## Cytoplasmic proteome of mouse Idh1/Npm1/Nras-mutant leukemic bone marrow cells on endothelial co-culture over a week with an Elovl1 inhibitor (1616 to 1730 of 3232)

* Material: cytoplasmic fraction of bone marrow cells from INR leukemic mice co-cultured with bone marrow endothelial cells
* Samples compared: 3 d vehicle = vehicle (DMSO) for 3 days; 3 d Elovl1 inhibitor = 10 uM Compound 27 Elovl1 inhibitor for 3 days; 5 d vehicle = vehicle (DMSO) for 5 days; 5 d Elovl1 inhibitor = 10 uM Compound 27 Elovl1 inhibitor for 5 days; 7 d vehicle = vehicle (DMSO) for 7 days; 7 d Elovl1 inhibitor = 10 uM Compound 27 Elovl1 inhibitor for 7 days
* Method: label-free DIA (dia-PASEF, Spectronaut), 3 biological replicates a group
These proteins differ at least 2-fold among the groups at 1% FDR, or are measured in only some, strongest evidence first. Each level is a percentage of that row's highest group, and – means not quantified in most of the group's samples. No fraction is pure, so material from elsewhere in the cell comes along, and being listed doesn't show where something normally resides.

* Fam221a Protein FAM221A — 3 d vehicle = 100, 3 d Elovl1 inhibitor = 71, 5 d vehicle = 92, 5 d Elovl1 inhibitor = 56, 7 d vehicle = 66, 7 d Elovl1 inhibitor = 36
* Stx11 Syntaxin-11 — 3 d vehicle = 26, 3 d Elovl1 inhibitor = 41, 5 d vehicle = 58, 5 d Elovl1 inhibitor = 75, 7 d vehicle = 100, 7 d Elovl1 inhibitor = 99
* Gtf2e1 General transcription factor IIE subunit 1 — 3 d vehicle = 100, 3 d Elovl1 inhibitor = 80, 5 d vehicle = 79, 5 d Elovl1 inhibitor = 56, 7 d vehicle = 58, 7 d Elovl1 inhibitor = 44
* Slc6a6 Sodium- and chloride-dependent taurine transporter — 3 d vehicle = 40, 3 d Elovl1 inhibitor = 48, 5 d vehicle = 40, 5 d Elovl1 inhibitor = 71, 7 d vehicle = 56, 7 d Elovl1 inhibitor = 100
* Vwf von Willebrand factor — 3 d vehicle = 33, 3 d Elovl1 inhibitor = 65, 5 d vehicle = 35, 5 d Elovl1 inhibitor = 84, 7 d vehicle = 37, 7 d Elovl1 inhibitor = 100
* Dennd4c DENN domain-containing protein 4C — 3 d vehicle = 47, 3 d Elovl1 inhibitor = 46, 5 d vehicle = 59, 5 d Elovl1 inhibitor = 75, 7 d vehicle = 87, 7 d Elovl1 inhibitor = 100
* Med21 Mediator of RNA polymerase II transcription subunit 21 — 3 d vehicle = 100, 3 d Elovl1 inhibitor = 93, 5 d vehicle = 61, 5 d Elovl1 inhibitor = 46, 7 d vehicle = 48, 7 d Elovl1 inhibitor = 33
* Arap2 Arf-GAP with Rho-GAP domain, ANK repeat and PH domain-containing protein 2 — 3 d vehicle = 100, 3 d Elovl1 inhibitor = 69, 5 d vehicle = 78, 5 d Elovl1 inhibitor = 42, 7 d vehicle = 61, 7 d Elovl1 inhibitor = 41
* Oxct1 Succinyl-CoA:3-ketoacid coenzyme A transferase 1, mitochondrial — 3 d vehicle = 55, 3 d Elovl1 inhibitor = 76, 5 d vehicle = 100, 5 d Elovl1 inhibitor = 75, 7 d vehicle = 45, 7 d Elovl1 inhibitor = 35
* Pes1 Pescadillo homolog — 3 d vehicle = 100, 3 d Elovl1 inhibitor = 96, 5 d vehicle = 66, 5 d Elovl1 inhibitor = 64, 7 d vehicle = 48, 7 d Elovl1 inhibitor = 41
* Gen1 Flap endonuclease GEN homolog 1 — 3 d vehicle = 100, 3 d Elovl1 inhibitor = 95, 5 d vehicle = 82, 5 d Elovl1 inhibitor = 73, 7 d vehicle = 53, 7 d Elovl1 inhibitor = 36
* Nelfa Negative elongation factor A — 3 d vehicle = 100, 3 d Elovl1 inhibitor = 77, 5 d vehicle = 77, 5 d Elovl1 inhibitor = 48, 7 d vehicle = 58, 7 d Elovl1 inhibitor = 41
* Dennd1b DENN domain-containing protein 1B — 3 d vehicle = 36, 3 d Elovl1 inhibitor = 64, 5 d vehicle = 50, 5 d Elovl1 inhibitor = 93, 7 d vehicle = 72, 7 d Elovl1 inhibitor = 100
* Abcb6 ATP-binding cassette sub-family B member 6 — 3 d vehicle = 56, 3 d Elovl1 inhibitor = 56, 5 d vehicle = 15, 5 d Elovl1 inhibitor = 54, 7 d vehicle = 93, 7 d Elovl1 inhibitor = 100
* Emb Embigin — 3 d vehicle = 39, 3 d Elovl1 inhibitor = 44, 5 d vehicle = 80, 5 d Elovl1 inhibitor = 85, 7 d vehicle = 100, 7 d Elovl1 inhibitor = 85
* Casp2 Caspase-2 — 3 d vehicle = 100, 3 d Elovl1 inhibitor = 70, 5 d vehicle = 86, 5 d Elovl1 inhibitor = 48, 7 d vehicle = 72, 7 d Elovl1 inhibitor = 47
* Ca5b Carbonic anhydrase 5B, mitochondrial — 3 d vehicle = 72, 3 d Elovl1 inhibitor = 100, 5 d vehicle = 52, 5 d Elovl1 inhibitor = 44, 7 d vehicle = 26, 7 d Elovl1 inhibitor = 54
* Setd2 Histone-lysine N-methyltransferase SETD2 — 3 d vehicle = 100, 3 d Elovl1 inhibitor = 81, 5 d vehicle = 69, 5 d Elovl1 inhibitor = 53, 7 d vehicle = 52, 7 d Elovl1 inhibitor = 37
* Rps6ka5 Ribosomal protein S6 kinase alpha-5 — 3 d vehicle = 100, 3 d Elovl1 inhibitor = 70, 5 d vehicle = 98, 5 d Elovl1 inhibitor = 50, 7 d vehicle = 86, 7 d Elovl1 inhibitor = 47
* Dap Death-associated protein 1 — 3 d vehicle = 48, 3 d Elovl1 inhibitor = 30, 5 d vehicle = 75, 5 d Elovl1 inhibitor = 65, 7 d vehicle = 77, 7 d Elovl1 inhibitor = 100
* Hebp2 Heme-binding protein 2 — 3 d vehicle = 100, 3 d Elovl1 inhibitor = 74, 5 d vehicle = 67, 5 d Elovl1 inhibitor = 40, 7 d vehicle = 48, 7 d Elovl1 inhibitor = 31
* Malt1 Mucosa-associated lymphoid tissue lymphoma translocation protein 1 homolog — 3 d vehicle = 45, 3 d Elovl1 inhibitor = 53, 5 d vehicle = 53, 5 d Elovl1 inhibitor = 100, 7 d vehicle = 66, 7 d Elovl1 inhibitor = 98
* Chkb Choline/ethanolamine kinase — 3 d vehicle = 57, 3 d Elovl1 inhibitor = 47, 5 d vehicle = 76, 5 d Elovl1 inhibitor = 73, 7 d vehicle = 100, 7 d Elovl1 inhibitor = 100
* Snap23 Synaptosomal-associated protein 23 — 3 d vehicle = 34, 3 d Elovl1 inhibitor = 44, 5 d vehicle = 48, 5 d Elovl1 inhibitor = 81, 7 d vehicle = 55, 7 d Elovl1 inhibitor = 100
* Vhl von Hippel-Lindau disease tumor suppressor — 3 d vehicle = 44, 3 d Elovl1 inhibitor = 39, 5 d vehicle = 59, 5 d Elovl1 inhibitor = 77, 7 d vehicle = 74, 7 d Elovl1 inhibitor = 100
* Ensa Alpha-endosulfine — 3 d vehicle = 51, 3 d Elovl1 inhibitor = 41, 5 d vehicle = 63, 5 d Elovl1 inhibitor = 71, 7 d vehicle = 80, 7 d Elovl1 inhibitor = 100
* Cnot8 CCR4-NOT transcription complex subunit 8 — 3 d vehicle = 100, 3 d Elovl1 inhibitor = 99, 5 d vehicle = 82, 5 d Elovl1 inhibitor = 68, 7 d vehicle = 63, 7 d Elovl1 inhibitor = 43
* Ablim1 Actin-binding LIM protein 1 — 3 d vehicle = 77, 3 d Elovl1 inhibitor = 100, 5 d vehicle = 42, 5 d Elovl1 inhibitor = 75, 7 d vehicle = 35, 7 d Elovl1 inhibitor = 34
* Gale UDP-glucose 4-epimerase — 3 d vehicle = 47, 3 d Elovl1 inhibitor = 46, 5 d vehicle = 81, 5 d Elovl1 inhibitor = 74, 7 d vehicle = 100, 7 d Elovl1 inhibitor = 85
* Loxl4 Lysyl oxidase homolog 4 — 3 d vehicle = 50, 3 d Elovl1 inhibitor = 100, 5 d vehicle = 37, 5 d Elovl1 inhibitor = 66, 7 d vehicle = 35, 7 d Elovl1 inhibitor = 87
* Tnip1 TNFAIP3-interacting protein 1 — 3 d vehicle = 56, 3 d Elovl1 inhibitor = 52, 5 d vehicle = 46, 5 d Elovl1 inhibitor = 100, 7 d vehicle = 66, 7 d Elovl1 inhibitor = 97
* Esam Endothelial cell-selective adhesion molecule — 3 d vehicle = 48, 3 d Elovl1 inhibitor = 84, 5 d vehicle = 37, 5 d Elovl1 inhibitor = 95, 7 d vehicle = 32, 7 d Elovl1 inhibitor = 100
* Lrsam1 E3 ubiquitin-protein ligase LRSAM1 — 3 d vehicle = 47, 3 d Elovl1 inhibitor = 50, 5 d vehicle = 60, 5 d Elovl1 inhibitor = 84, 7 d vehicle = 79, 7 d Elovl1 inhibitor = 100
* Gmfb Glia maturation factor beta — 3 d vehicle = 55, 3 d Elovl1 inhibitor = 42, 5 d vehicle = 63, 5 d Elovl1 inhibitor = 68, 7 d vehicle = 85, 7 d Elovl1 inhibitor = 100
* P2rx7 P2X purinoceptor 7 — 3 d vehicle = 46, 3 d Elovl1 inhibitor = 57, 5 d vehicle = 27, 5 d Elovl1 inhibitor = 65, 7 d vehicle = 47, 7 d Elovl1 inhibitor = 100
* Atg5 Autophagy protein 5 — 3 d vehicle = 52, 3 d Elovl1 inhibitor = 45, 5 d vehicle = 66, 5 d Elovl1 inhibitor = 71, 7 d vehicle = 88, 7 d Elovl1 inhibitor = 100
* Bora Protein aurora borealis — 3 d vehicle = 100, 3 d Elovl1 inhibitor = 81, 5 d vehicle = 68, 5 d Elovl1 inhibitor = 45, 7 d vehicle = 47, 7 d Elovl1 inhibitor = 38
* Limd1 LIM domain-containing protein 1 — 3 d vehicle = 52, 3 d Elovl1 inhibitor = 50, 5 d vehicle = 52, 5 d Elovl1 inhibitor = 79, 7 d vehicle = 87, 7 d Elovl1 inhibitor = 100
* Scpep1 Retinoid-inducible serine carboxypeptidase — 3 d vehicle = 34, 3 d Elovl1 inhibitor = 51, 5 d vehicle = 51, 5 d Elovl1 inhibitor = 85, 7 d vehicle = 74, 7 d Elovl1 inhibitor = 100
* Ttc21b Tetratricopeptide repeat protein 21B — 3 d vehicle = 30, 3 d Elovl1 inhibitor = 35, 5 d vehicle = 26, 5 d Elovl1 inhibitor = 59, 7 d vehicle = 60, 7 d Elovl1 inhibitor = 100
* Mapk3 Mitogen-activated protein kinase 3 — 3 d vehicle = 51, 3 d Elovl1 inhibitor = 46, 5 d vehicle = 71, 5 d Elovl1 inhibitor = 74, 7 d vehicle = 91, 7 d Elovl1 inhibitor = 100
* Hdac3 Histone deacetylase 3 — 3 d vehicle = 100, 3 d Elovl1 inhibitor = 87, 5 d vehicle = 82, 5 d Elovl1 inhibitor = 60, 7 d vehicle = 73, 7 d Elovl1 inhibitor = 43
* Ep400 E1A-binding protein p400 — 3 d vehicle = 100, 3 d Elovl1 inhibitor = 78, 5 d vehicle = 76, 5 d Elovl1 inhibitor = 54, 7 d vehicle = 46, 7 d Elovl1 inhibitor = 38
* Nqo2 Ribosyldihydronicotinamide dehydrogenase [quinone] — 3 d vehicle = 57, 3 d Elovl1 inhibitor = 49, 5 d vehicle = 80, 5 d Elovl1 inhibitor = 77, 7 d vehicle = 100, 7 d Elovl1 inhibitor = 96
* Neu1 Sialidase-1 — 3 d vehicle = 34, 3 d Elovl1 inhibitor = 70, 5 d vehicle = 62, 5 d Elovl1 inhibitor = 88, 7 d vehicle = 100, 7 d Elovl1 inhibitor = 72
* Tbl3 Transducin beta-like protein 3 — 3 d vehicle = 80, 3 d Elovl1 inhibitor = 100, 5 d vehicle = 64, 5 d Elovl1 inhibitor = 54, 7 d vehicle = 48, 7 d Elovl1 inhibitor = 40
* Sbno1 Protein strawberry notch homolog 1 — 3 d vehicle = 100, 3 d Elovl1 inhibitor = 95, 5 d vehicle = 78, 5 d Elovl1 inhibitor = 65, 7 d vehicle = 64, 7 d Elovl1 inhibitor = 46
* Yy1 Transcriptional repressor protein YY1 — 3 d vehicle = 100, 3 d Elovl1 inhibitor = 92, 5 d vehicle = 61, 5 d Elovl1 inhibitor = 51, 7 d vehicle = 39, 7 d Elovl1 inhibitor = 42
* U2af2 Splicing factor U2AF 65 kDa subunit — 3 d vehicle = 100, 3 d Elovl1 inhibitor = 96, 5 d vehicle = 84, 5 d Elovl1 inhibitor = 68, 7 d vehicle = 60, 7 d Elovl1 inhibitor = 43
* Utp3 Something about silencing protein 10 — 3 d vehicle = 85, 3 d Elovl1 inhibitor = 100, 5 d vehicle = 72, 5 d Elovl1 inhibitor = 41, 7 d vehicle = 45, 7 d Elovl1 inhibitor = 35
* Kansl1 KAT8 regulatory NSL complex subunit 1 — 3 d vehicle = 100, 3 d Elovl1 inhibitor = 88, 5 d vehicle = 53, 5 d Elovl1 inhibitor = 43, 7 d vehicle = 35, 7 d Elovl1 inhibitor = 33
* Cluh Clustered mitochondria protein homolog — 3 d vehicle = 93, 3 d Elovl1 inhibitor = 100, 5 d vehicle = 70, 5 d Elovl1 inhibitor = 75, 7 d vehicle = 58, 7 d Elovl1 inhibitor = 46
* Vps37c Vacuolar protein sorting-associated protein 37C — 3 d vehicle = 100, 3 d Elovl1 inhibitor = 74, 5 d vehicle = 88, 5 d Elovl1 inhibitor = 59, 7 d vehicle = 75, 7 d Elovl1 inhibitor = 46
* Rraga Ras-related GTP-binding protein A — 3 d vehicle = 44, 3 d Elovl1 inhibitor = 55, 5 d vehicle = 57, 5 d Elovl1 inhibitor = 83, 7 d vehicle = 83, 7 d Elovl1 inhibitor = 100
* Hspd1 60 kDa heat shock protein, mitochondrial — 3 d vehicle = 58, 3 d Elovl1 inhibitor = 82, 5 d vehicle = 100, 5 d Elovl1 inhibitor = 97, 7 d vehicle = 35, 7 d Elovl1 inhibitor = 40
* Nedd9 Enhancer of filamentation 1 — 3 d vehicle = 46, 3 d Elovl1 inhibitor = 42, 5 d vehicle = 73, 5 d Elovl1 inhibitor = 75, 7 d vehicle = 100, 7 d Elovl1 inhibitor = 79
* Hfe Hereditary hemochromatosis protein homolog — 3 d vehicle = 24, 3 d Elovl1 inhibitor = 40, 5 d vehicle = 38, 5 d Elovl1 inhibitor = 52, 7 d vehicle = 39, 7 d Elovl1 inhibitor = 100
* Zw10 Centromere/kinetochore protein zw10 homolog — 3 d vehicle = 100, 3 d Elovl1 inhibitor = 90, 5 d vehicle = 75, 5 d Elovl1 inhibitor = 74, 7 d vehicle = 58, 7 d Elovl1 inhibitor = 47
* Slc12a2 Solute carrier family 12 member 2 — 3 d vehicle = 79, 3 d Elovl1 inhibitor = 100, 5 d vehicle = 34, 5 d Elovl1 inhibitor = 64, 7 d vehicle = 27, 7 d Elovl1 inhibitor = 48
* Dgki Diacylglycerol kinase iota — 3 d vehicle = 100, 3 d Elovl1 inhibitor = 70, 5 d vehicle = 93, 5 d Elovl1 inhibitor = 41, 7 d vehicle = 70, 7 d Elovl1 inhibitor = 36
* Rsbn1 Lysine-specific demethylase 9 — 3 d vehicle = 75, 3 d Elovl1 inhibitor = 62, 5 d vehicle = 100, 5 d Elovl1 inhibitor = 43, 7 d vehicle = 82, 7 d Elovl1 inhibitor = 39
* Set Protein SET — 3 d vehicle = 100, 3 d Elovl1 inhibitor = 82, 5 d vehicle = 82, 5 d Elovl1 inhibitor = 58, 7 d vehicle = 63, 7 d Elovl1 inhibitor = 47
* Gcat 2-amino-3-ketobutyrate coenzyme A ligase, mitochondrial — 3 d vehicle = 52, 3 d Elovl1 inhibitor = 70, 5 d vehicle = 100, 5 d Elovl1 inhibitor = 75, 7 d vehicle = 28, 7 d Elovl1 inhibitor = 32
* P4ha2 Prolyl 4-hydroxylase subunit alpha-2 — 3 d vehicle = 37, 3 d Elovl1 inhibitor = 59, 5 d vehicle = 46, 5 d Elovl1 inhibitor = 88, 7 d vehicle = 43, 7 d Elovl1 inhibitor = 100
* Actg1 Actin, cytoplasmic 2 — 3 d vehicle = 25, 3 d Elovl1 inhibitor = 17, 5 d vehicle = 25, 5 d Elovl1 inhibitor = 40, 7 d vehicle = 51, 7 d Elovl1 inhibitor = 100
* Rad18 E3 ubiquitin-protein ligase RAD18 — 3 d vehicle = 100, 3 d Elovl1 inhibitor = 75, 5 d vehicle = 93, 5 d Elovl1 inhibitor = 69, 7 d vehicle = 57, 7 d Elovl1 inhibitor = 39
* Kdm8 Bifunctional peptidase and arginyl-hydroxylase JMJD5 — 3 d vehicle = 100, 3 d Elovl1 inhibitor = 88, 5 d vehicle = 72, 5 d Elovl1 inhibitor = 58, 7 d vehicle = 57, 7 d Elovl1 inhibitor = 36
* Rfx5 DNA-binding protein Rfx5 — 3 d vehicle = 100, 3 d Elovl1 inhibitor = 98, 5 d vehicle = 58, 5 d Elovl1 inhibitor = 48, 7 d vehicle = 37, 7 d Elovl1 inhibitor = 48
* Snrnp200 U5 small nuclear ribonucleoprotein 200 kDa helicase — 3 d vehicle = 100, 3 d Elovl1 inhibitor = 90, 5 d vehicle = 75, 5 d Elovl1 inhibitor = 54, 7 d vehicle = 66, 7 d Elovl1 inhibitor = 45
* Rexo2 Oligoribonuclease, mitochondrial — 3 d vehicle = 53, 3 d Elovl1 inhibitor = 47, 5 d vehicle = 67, 5 d Elovl1 inhibitor = 67, 7 d vehicle = 76, 7 d Elovl1 inhibitor = 100
* Cdkn2d Cyclin-dependent kinase 4 inhibitor D — 3 d vehicle = 87, 3 d Elovl1 inhibitor = 75, 5 d vehicle = 100, 5 d Elovl1 inhibitor = 80, 7 d vehicle = 70, 7 d Elovl1 inhibitor = 44
* Lta4h Leukotriene A-4 hydrolase — 3 d vehicle = 59, 3 d Elovl1 inhibitor = 50, 5 d vehicle = 80, 5 d Elovl1 inhibitor = 57, 7 d vehicle = 100, 7 d Elovl1 inhibitor = 64
* Phf6 PHD finger protein 6 — 3 d vehicle = 100, 3 d Elovl1 inhibitor = 67, 5 d vehicle = 69, 5 d Elovl1 inhibitor = 43, 7 d vehicle = 49, 7 d Elovl1 inhibitor = 36
* Rilpl2 RILP-like protein 2 — 3 d vehicle = 48, 3 d Elovl1 inhibitor = 47, 5 d vehicle = 73, 5 d Elovl1 inhibitor = 99, 7 d vehicle = 92, 7 d Elovl1 inhibitor = 100
* Bacc1 BPTF-associated chromatin complex component 1 — 3 d vehicle = 100, 3 d Elovl1 inhibitor = 63, 5 d vehicle = 86, 5 d Elovl1 inhibitor = 57, 7 d vehicle = 52, 7 d Elovl1 inhibitor = 36
* Mga MAX gene-associated protein — 3 d vehicle = 85, 3 d Elovl1 inhibitor = 100, 5 d vehicle = 59, 5 d Elovl1 inhibitor = 52, 7 d vehicle = 26, 7 d Elovl1 inhibitor = 36
* Ttc39c Tetratricopeptide repeat protein 39C — 3 d vehicle = 59, 3 d Elovl1 inhibitor = 39, 5 d vehicle = 85, 5 d Elovl1 inhibitor = 55, 7 d vehicle = 100, 7 d Elovl1 inhibitor = 61
* Smarcad1 SWI/SNF-related matrix-associated actin-dependent regulator of chromatin subfamily A containing DEAD/H box 1 — 3 d vehicle = 100, 3 d Elovl1 inhibitor = 87, 5 d vehicle = 59, 5 d Elovl1 inhibitor = 56, 7 d vehicle = 46, 7 d Elovl1 inhibitor = 42
* Snapc2 snRNA-activating protein complex subunit 2 — 3 d vehicle = 100, 3 d Elovl1 inhibitor = 91, 5 d vehicle = 58, 5 d Elovl1 inhibitor = 50, 7 d vehicle = 25, 7 d Elovl1 inhibitor = –
* Abhd17b Alpha/beta hydrolase domain-containing protein 17B — 3 d vehicle = 89, 3 d Elovl1 inhibitor = 83, 5 d vehicle = 100, 5 d Elovl1 inhibitor = 51, 7 d vehicle = 76, 7 d Elovl1 inhibitor = 39
* Sapcd2 Suppressor APC domain-containing protein 2 — 3 d vehicle = 100, 3 d Elovl1 inhibitor = 80, 5 d vehicle = 64, 5 d Elovl1 inhibitor = 41, 7 d vehicle = 39, 7 d Elovl1 inhibitor = –
* Scarb2 Lysosome membrane protein 2 — 3 d vehicle = 35, 3 d Elovl1 inhibitor = 89, 5 d vehicle = 27, 5 d Elovl1 inhibitor = 78, 7 d vehicle = 31, 7 d Elovl1 inhibitor = 100
* Lgals8 Galectin-8 — 3 d vehicle = 54, 3 d Elovl1 inhibitor = 43, 5 d vehicle = 49, 5 d Elovl1 inhibitor = 65, 7 d vehicle = 60, 7 d Elovl1 inhibitor = 100
* Nle1 Notchless protein homolog 1 — 3 d vehicle = 100, 3 d Elovl1 inhibitor = 86, 5 d vehicle = 81, 5 d Elovl1 inhibitor = 66, 7 d vehicle = 68, 7 d Elovl1 inhibitor = 44
* Hk1 Hexokinase-1 — 3 d vehicle = 42, 3 d Elovl1 inhibitor = 41, 5 d vehicle = 62, 5 d Elovl1 inhibitor = 74, 7 d vehicle = 98, 7 d Elovl1 inhibitor = 100
* Prag1 Inactive tyrosine-protein kinase PRAG1 — 3 d vehicle = 46, 3 d Elovl1 inhibitor = 68, 5 d vehicle = 41, 5 d Elovl1 inhibitor = 100, 7 d vehicle = 53, 7 d Elovl1 inhibitor = 91
* Haus4 HAUS augmin-like complex subunit 4 — 3 d vehicle = 100, 3 d Elovl1 inhibitor = 86, 5 d vehicle = 78, 5 d Elovl1 inhibitor = 66, 7 d vehicle = 56, 7 d Elovl1 inhibitor = 46
* Ttyh2 Protein tweety homolog 2 — 3 d vehicle = 39, 3 d Elovl1 inhibitor = 46, 5 d vehicle = 30, 5 d Elovl1 inhibitor = 83, 7 d vehicle = 23, 7 d Elovl1 inhibitor = 100
* Tinagl1 Tubulointerstitial nephritis antigen-like — 3 d vehicle = 40, 3 d Elovl1 inhibitor = 64, 5 d vehicle = 39, 5 d Elovl1 inhibitor = 61, 7 d vehicle = 34, 7 d Elovl1 inhibitor = 100
* Plxnb2 Plexin-B2 — 3 d vehicle = 38, 3 d Elovl1 inhibitor = 45, 5 d vehicle = 41, 5 d Elovl1 inhibitor = 70, 7 d vehicle = 52, 7 d Elovl1 inhibitor = 100
* Peak1 Inactive tyrosine-protein kinase PEAK1 — 3 d vehicle = 42, 3 d Elovl1 inhibitor = 50, 5 d vehicle = 50, 5 d Elovl1 inhibitor = 82, 7 d vehicle = 74, 7 d Elovl1 inhibitor = 100
* Cbx8 Chromobox protein homolog 8 — 3 d vehicle = 100, 3 d Elovl1 inhibitor = 78, 5 d vehicle = 52, 5 d Elovl1 inhibitor = 43, 7 d vehicle = 37, 7 d Elovl1 inhibitor = 26
* Utp4 U3 small nucleolar RNA-associated protein 4 homolog — 3 d vehicle = 67, 3 d Elovl1 inhibitor = 100, 5 d vehicle = 44, 5 d Elovl1 inhibitor = 52, 7 d vehicle = 36, 7 d Elovl1 inhibitor = 41
* Pik3r2 Phosphatidylinositol 3-kinase regulatory subunit beta — 3 d vehicle = 48, 3 d Elovl1 inhibitor = 46, 5 d vehicle = 59, 5 d Elovl1 inhibitor = 72, 7 d vehicle = 77, 7 d Elovl1 inhibitor = 100
* Prr12 Proline-rich protein 12 — 3 d vehicle = 100, 3 d Elovl1 inhibitor = 93, 5 d vehicle = 56, 5 d Elovl1 inhibitor = 45, 7 d vehicle = 31, 7 d Elovl1 inhibitor = 36
* Idnk Probable gluconokinase — 3 d vehicle = 42, 3 d Elovl1 inhibitor = 35, 5 d vehicle = 70, 5 d Elovl1 inhibitor = 62, 7 d vehicle = 92, 7 d Elovl1 inhibitor = 100
* Tbc1d13 TBC1 domain family member 13 — 3 d vehicle = 50, 3 d Elovl1 inhibitor = 45, 5 d vehicle = 66, 5 d Elovl1 inhibitor = 80, 7 d vehicle = 93, 7 d Elovl1 inhibitor = 100
* Srf Serum response factor — 3 d vehicle = 88, 3 d Elovl1 inhibitor = 87, 5 d vehicle = 100, 5 d Elovl1 inhibitor = 58, 7 d vehicle = 56, 7 d Elovl1 inhibitor = 38
* Trip13 Pachytene checkpoint protein 2 homolog — 3 d vehicle = 100, 3 d Elovl1 inhibitor = 87, 5 d vehicle = 94, 5 d Elovl1 inhibitor = 75, 7 d vehicle = 72, 7 d Elovl1 inhibitor = 48
* Med27 Mediator of RNA polymerase II transcription subunit 27 — 3 d vehicle = 86, 3 d Elovl1 inhibitor = 100, 5 d vehicle = 86, 5 d Elovl1 inhibitor = 61, 7 d vehicle = 58, 7 d Elovl1 inhibitor = 37
* H2-Ab1 H-2 class II histocompatibility antigen, A beta chain — 3 d vehicle = 44, 3 d Elovl1 inhibitor = 60, 5 d vehicle = 39, 5 d Elovl1 inhibitor = 88, 7 d vehicle = 30, 7 d Elovl1 inhibitor = 100
* Hibch 3-hydroxyisobutyryl-CoA hydrolase, mitochondrial — 3 d vehicle = 56, 3 d Elovl1 inhibitor = 68, 5 d vehicle = 100, 5 d Elovl1 inhibitor = 67, 7 d vehicle = 65, 7 d Elovl1 inhibitor = 42
* S100a8 Protein S100-A8 — 3 d vehicle = 100, 3 d Elovl1 inhibitor = 57, 5 d vehicle = 31, 5 d Elovl1 inhibitor = 18, 7 d vehicle = 86, 7 d Elovl1 inhibitor = 21
* Thyn1 Thymocyte nuclear protein 1 — 3 d vehicle = 100, 3 d Elovl1 inhibitor = 71, 5 d vehicle = 86, 5 d Elovl1 inhibitor = 45, 7 d vehicle = 74, 7 d Elovl1 inhibitor = 44
* Cfdp1 Craniofacial development protein 1 — 3 d vehicle = 100, 3 d Elovl1 inhibitor = 84, 5 d vehicle = 76, 5 d Elovl1 inhibitor = 63, 7 d vehicle = 60, 7 d Elovl1 inhibitor = 45
* Ugt1a6 UDP-glucuronosyltransferase 1A6 — 3 d vehicle = 18, 3 d Elovl1 inhibitor = 63, 5 d vehicle = 28, 5 d Elovl1 inhibitor = 54, 7 d vehicle = 38, 7 d Elovl1 inhibitor = 100
* Uri1 Unconventional prefoldin RPB5 interactor — 3 d vehicle = 100, 3 d Elovl1 inhibitor = 72, 5 d vehicle = 76, 5 d Elovl1 inhibitor = 57, 7 d vehicle = 56, 7 d Elovl1 inhibitor = 42
* Rbks Ribokinase — 3 d vehicle = 50, 3 d Elovl1 inhibitor = 46, 5 d vehicle = 66, 5 d Elovl1 inhibitor = 72, 7 d vehicle = 100, 7 d Elovl1 inhibitor = 99
* Mrnip MRN complex-interacting protein — 3 d vehicle = 100, 3 d Elovl1 inhibitor = 73, 5 d vehicle = 57, 5 d Elovl1 inhibitor = 28, 7 d vehicle = 23, 7 d Elovl1 inhibitor = 14
* Zmym4 Zinc finger MYM-type protein 4 — 3 d vehicle = 100, 3 d Elovl1 inhibitor = 82, 5 d vehicle = 93, 5 d Elovl1 inhibitor = 52, 7 d vehicle = 55, 7 d Elovl1 inhibitor = 39
* Mindy1 Ubiquitin carboxyl-terminal hydrolase MINDY-1 — 3 d vehicle = 48, 3 d Elovl1 inhibitor = 42, 5 d vehicle = 62, 5 d Elovl1 inhibitor = 70, 7 d vehicle = 97, 7 d Elovl1 inhibitor = 100
* Shq1 Protein SHQ1 homolog — 3 d vehicle = 93, 3 d Elovl1 inhibitor = 100, 5 d vehicle = 51, 5 d Elovl1 inhibitor = 72, 7 d vehicle = 45, 7 d Elovl1 inhibitor = 53
* Nid1 Nidogen-1 — 3 d vehicle = 40, 3 d Elovl1 inhibitor = 72, 5 d vehicle = 53, 5 d Elovl1 inhibitor = 100, 7 d vehicle = 47, 7 d Elovl1 inhibitor = 96
* Zc3hc1 Zinc finger C3HC-type protein 1 — 3 d vehicle = 100, 3 d Elovl1 inhibitor = 91, 5 d vehicle = 82, 5 d Elovl1 inhibitor = 65, 7 d vehicle = 64, 7 d Elovl1 inhibitor = 46
* Tra2b Transformer-2 protein homolog beta — 3 d vehicle = 100, 3 d Elovl1 inhibitor = 92, 5 d vehicle = 67, 5 d Elovl1 inhibitor = 57, 7 d vehicle = 53, 7 d Elovl1 inhibitor = 41